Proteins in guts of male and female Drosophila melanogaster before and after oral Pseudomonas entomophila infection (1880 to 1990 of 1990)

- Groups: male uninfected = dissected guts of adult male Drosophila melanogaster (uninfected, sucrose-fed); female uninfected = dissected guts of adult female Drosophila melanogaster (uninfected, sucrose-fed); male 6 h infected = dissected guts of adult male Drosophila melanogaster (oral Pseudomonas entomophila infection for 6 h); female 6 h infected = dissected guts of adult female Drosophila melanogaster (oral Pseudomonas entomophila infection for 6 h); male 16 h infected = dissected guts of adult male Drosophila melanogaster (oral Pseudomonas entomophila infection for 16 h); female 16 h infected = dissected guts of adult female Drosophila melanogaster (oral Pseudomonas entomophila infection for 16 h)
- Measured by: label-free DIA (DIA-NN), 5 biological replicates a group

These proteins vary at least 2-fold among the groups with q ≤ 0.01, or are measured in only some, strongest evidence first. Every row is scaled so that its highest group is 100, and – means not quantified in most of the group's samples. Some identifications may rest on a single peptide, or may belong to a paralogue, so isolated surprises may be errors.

symbol	name	organism	male uninfected	female uninfected	male 6 h infected	female 6 h infected	male 16 h infected	female 16 h infected
Pop2	Poly(A)-specific ribonuclease	Drosophila melanogaster	79	43	83	64	100	95
Nup44A	Nucleoporin seh1	Drosophila melanogaster	100	99	86	77	45	78
CG12096	26S proteasome non-ATPase regulatory subunit 5	Drosophila melanogaster	76	100	55	62	49	55
ndk	Nucleoside diphosphate kinase	Pseudomonas entomophila	–	–	49	100	46	53
IntS1	Integrator complex subunit 1	Drosophila melanogaster	–	100	65	44	53	49
AAF57948	Uncharacterized protein, isoform B	Drosophila melanogaster	–	100	–	84	–	46
Dmel\CG1965	LD29489p	Drosophila melanogaster	–	46	–	–	100	96
Papst2	Adenosine 3'-phospho 5'-phosphosulfate transporter 2	Drosophila melanogaster	48	100	–	56	–	51
ilvD	Dihydroxy-acid dehydratase	Pseudomonas entomophila	–	–	48	100	40	53
Atg17	Autophagy-related 17, isoform B	Drosophila melanogaster	67	100	48	56	50	62
Tnpo-SR	Transportin-3	Drosophila melanogaster	64	47	82	53	100	49
Top3alpha	DNA topoisomerase 3-alpha	Drosophila melanogaster	82	100	49	–	72	–
boca	LDLR chaperone boca	Drosophila melanogaster	88	50	75	84	100	90
xit	Probable dolichyl pyrophosphate Glc1Man9GlcNAc2 alpha-1,3-glucosyltransferase	Drosophila melanogaster	71	100	78	98	48	79
DS00941.11	CG33306 protein	Drosophila melanogaster	100	51	48	–	52	–
aceK	Isocitrate dehydrogenase kinase/phosphatase	Pseudomonas entomophila	–	–	47	100	52	61
Ance-4	Angiotensin-converting enzyme	Drosophila melanogaster	48	–	–	83	–	100
LTV1	Protein LTV1 homolog	Drosophila melanogaster	52	49	57	68	91	100
Miga	Mitoguardin	Drosophila melanogaster	50	70	81	54	100	92
Ctr1A	Copper transport protein	Drosophila melanogaster	100	66	77	59	48	50
nuoA	NADH-quinone oxidoreductase subunit A	Pseudomonas entomophila	–	–	60	100	–	51
Dmel\CG5196	Palmitoyltransferase	Drosophila melanogaster	64	100	49	71	–	63
Dmel\CG32278	GH26392p	Drosophila melanogaster	69	100	48	53	64	55
BcDNA:RE33866	ATP synthase F1 subunit epsilon	Drosophila melanogaster	98	100	70	91	49	62
rpsT	Small ribosomal subunit protein bS20	Pseudomonas entomophila	–	–	37	100	66	73
rplR	Large ribosomal subunit protein uL18	Pseudomonas entomophila	–	–	58	100	51	61
CG30279	GH11358p	Drosophila melanogaster	80	100	67	74	–	49
Rip11	Rab11 interacting protein, isoform A	Drosophila melanogaster	80	100	62	54	50	50
alr	Alanine racemase	Pseudomonas entomophila	–	–	51	100	52	50
Dmel\CG8028	Uncharacterized protein, isoform C	Drosophila melanogaster	100	–	90	83	80	49
PSEEN0423	UPF0229 protein PSEEN0423	Pseudomonas entomophila	–	–	62	100	50	58
rplC	Large ribosomal subunit protein uL3	Pseudomonas entomophila	–	–	65	100	57	72
Syf2	Pre-mRNA-splicing factor Syf2	Drosophila melanogaster	75	100	61	49	61	53
mil	AT14585p	Drosophila melanogaster	100	–	37	–	43	–
rpoC	DNA-directed RNA polymerase subunit beta'	Pseudomonas entomophila	–	–	65	100	54	77
S-Lap3	Cytosol aminopeptidase	Drosophila melanogaster	100	–	72	–	27	–
Dmel\CG12693	Uncharacterized protein	Drosophila melanogaster	41	–	62	100	38	–
rpsK	Small ribosomal subunit protein uS11	Pseudomonas entomophila	–	–	86	100	75	92
rpsO	Small ribosomal subunit protein uS15	Pseudomonas entomophila	–	–	56	100	60	68
rplY	Large ribosomal subunit protein bL25	Pseudomonas entomophila	–	–	74	100	78	95
rpsP	Small ribosomal subunit protein bS16	Pseudomonas entomophila	–	–	70	100	58	72
frr	Ribosome-recycling factor	Pseudomonas entomophila	–	–	81	100	49	52
rplS	Large ribosomal subunit protein bL19	Pseudomonas entomophila	–	–	57	100	56	69
rdgC	Recombination-associated protein RdgC	Pseudomonas entomophila	–	–	64	100	60	69
rplF	Large ribosomal subunit protein uL6	Pseudomonas entomophila	–	–	68	100	56	68
thrS	Threonine--tRNA ligase	Pseudomonas entomophila	–	–	54	100	54	61
pyrH	Uridylate kinase	Pseudomonas entomophila	–	–	73	100	65	69
Syt4	FI18813p1	Drosophila melanogaster	–	52	100	81	–	–
anon-SAGE:Wang-110	trypsin	Drosophila melanogaster	100	–	58	–	72	–
rpmF	Large ribosomal subunit protein bL32	Pseudomonas entomophila	–	–	72	100	50	87
aspS	Aspartate--tRNA(Asp/Asn) ligase	Pseudomonas entomophila	–	–	78	100	57	72
glmM	Phosphoglucosamine mutase	Pseudomonas entomophila	–	–	66	100	60	75
Dmel\CG14913	Uncharacterized protein	Drosophila melanogaster	–	100	–	–	56	–
Lsp1alpha/Lsp1beta	Larval serum protein 1 alpha chain	Drosophila melanogaster	89	39	–	100	–	–
ahcY	Adenosylhomocysteinase	Pseudomonas entomophila	–	–	53	100	60	74
rplB	Large ribosomal subunit protein uL2	Pseudomonas entomophila	–	–	72	100	59	78
Vrp1	Verprolin 1, isoform G	Drosophila melanogaster	67	–	85	64	100	92
atpD	ATP synthase subunit beta	Pseudomonas entomophila	–	–	68	100	63	77
Dmel\CG3868	Uncharacterized protein	Drosophila melanogaster	–	–	70	100	62	74
Dmel\CG5089	GH06435p	Drosophila melanogaster	100	–	41	34	41	–
murA	UDP-N-acetylglucosamine 1-carboxyvinyltransferase	Pseudomonas entomophila	–	–	82	77	90	100
infB	Translation initiation factor IF-2	Pseudomonas entomophila	–	–	91	100	76	86
katG	Catalase-peroxidase	Pseudomonas entomophila	–	–	100	88	93	81
der	GTPase Der	Pseudomonas entomophila	–	–	67	100	77	73
PSEEN4469	Nucleotide-binding protein PSEEN4469	Pseudomonas entomophila	–	–	70	100	70	74
fadB	Fatty acid oxidation complex subunit alpha	Pseudomonas entomophila	–	–	68	89	73	100
purA	Adenylosuccinate synthetase	Pseudomonas entomophila	–	–	68	100	71	78
BcDNA:GH08902	Aldose 1-epimerase	Drosophila melanogaster	100	76	62	–	75	–
pckA	Phosphoenolpyruvate carboxykinase (ATP)	Pseudomonas entomophila	–	–	76	67	99	100
rplK	Large ribosomal subunit protein uL11	Pseudomonas entomophila	–	–	61	88	69	100
dapB	4-hydroxy-tetrahydrodipicolinate reductase	Pseudomonas entomophila	–	–	82	100	76	77
S-Lap4	Cytosol aminopeptidase	Drosophila melanogaster	90	–	100	–	46	–
pgk	Phosphoglycerate kinase	Pseudomonas entomophila	–	–	56	59	98	100
Hsp60B	60 kDa heat shock protein homolog 1, mitochondrial	Drosophila melanogaster	100	–	–	–	58	–
rpmI	Large ribosomal subunit protein bL35	Pseudomonas entomophila	–	–	67	100	74	93
Twdlbeta	Tweedlebeta	Drosophila melanogaster	–	–	100	–	74	–
S-Lap7	Cytosol aminopeptidase	Drosophila melanogaster	100	–	99	–	51	–
rplI	Large ribosomal subunit protein bL9	Pseudomonas entomophila	–	–	58	72	84	100
rpoA	DNA-directed RNA polymerase subunit alpha	Pseudomonas entomophila	–	–	70	100	69	94
eno	Enolase	Pseudomonas entomophila	–	–	77	100	73	88
ocn	Sex-regulated protein janus-B	Drosophila melanogaster	100	–	58	–	69	–
Myo10A	Myosin 10A, isoform D	Drosophila melanogaster	–	–	81	100	–	86
rplD	Large ribosomal subunit protein uL4	Pseudomonas entomophila	–	–	78	100	79	100
secA	Protein translocase subunit SecA	Pseudomonas entomophila	–	–	91	100	83	92
proS	Proline--tRNA ligase	Pseudomonas entomophila	–	–	71	82	71	100
Catsup	Protein catecholamines up	Drosophila melanogaster	–	–	80	78	100	83
zipA	Cell division protein ZipA	Pseudomonas entomophila	–	–	75	100	86	88
rplM	Large ribosomal subunit protein uL13	Pseudomonas entomophila	–	–	67	82	88	100
CG17093	GH11711p	Drosophila melanogaster	100	–	84	–	70	–
tig	Trigger factor	Pseudomonas entomophila	–	–	80	66	83	100
rpsR	Small ribosomal subunit protein bS18	Pseudomonas entomophila	–	–	82	100	76	92
loopin-1	Cytosol aminopeptidase	Drosophila melanogaster	100	–	95	–	82	–
pyrG	CTP synthase	Pseudomonas entomophila	–	–	88	79	78	100
gatA	Glutamyl-tRNA(Gln) amidotransferase subunit A	Pseudomonas entomophila	–	–	100	97	89	97
CG13612	FI17420p1	Drosophila melanogaster	–	–	100	–	76	–
hslU	ATP-dependent protease ATPase subunit HslU	Pseudomonas entomophila	–	–	99	99	84	100
Obp99a	General odorant-binding protein 99a	Drosophila melanogaster	–	100	–	98	–	81
infC	Translation initiation factor IF-3	Pseudomonas entomophila	–	–	100	98	86	94
rpsJ	Small ribosomal subunit protein uS10	Pseudomonas entomophila	–	–	96	100	83	99
nrv2	Sodium/potassium-transporting ATPase subunit beta-2	Drosophila melanogaster	100	–	91	–	–	–
rpsH	Small ribosomal subunit protein uS8	Pseudomonas entomophila	–	–	93	96	85	100
leuS	Leucine--tRNA ligase	Pseudomonas entomophila	–	–	84	86	90	100
efp	Elongation factor P	Pseudomonas entomophila	–	–	89	82	96	100
Dmel\CG7768	Peptidyl-prolyl cis-trans isomerase	Drosophila melanogaster	100	–	83	–	96	–
adk	Adenylate kinase	Pseudomonas entomophila	–	–	87	88	92	100
RabX2	CG2885	Drosophila melanogaster	–	–	97	–	–	100
Dmel\CG4835	Chitin-binding type-2 domain-containing protein	Drosophila melanogaster	–	100	–	–	–	–
deltaTry/gammaTry/CG30031	Trypsin delta	Drosophila melanogaster	–	100	–	–	–	–
Jon66Ci	Jonah 66Ci	Drosophila melanogaster	–	100	–	–	–	–
Obp56f	IP02289p	Drosophila melanogaster	100	–	–	–	–	–
Acp53Ea	Accessory gland protein Acp53Ea	Drosophila melanogaster	100	–	–	–	–	–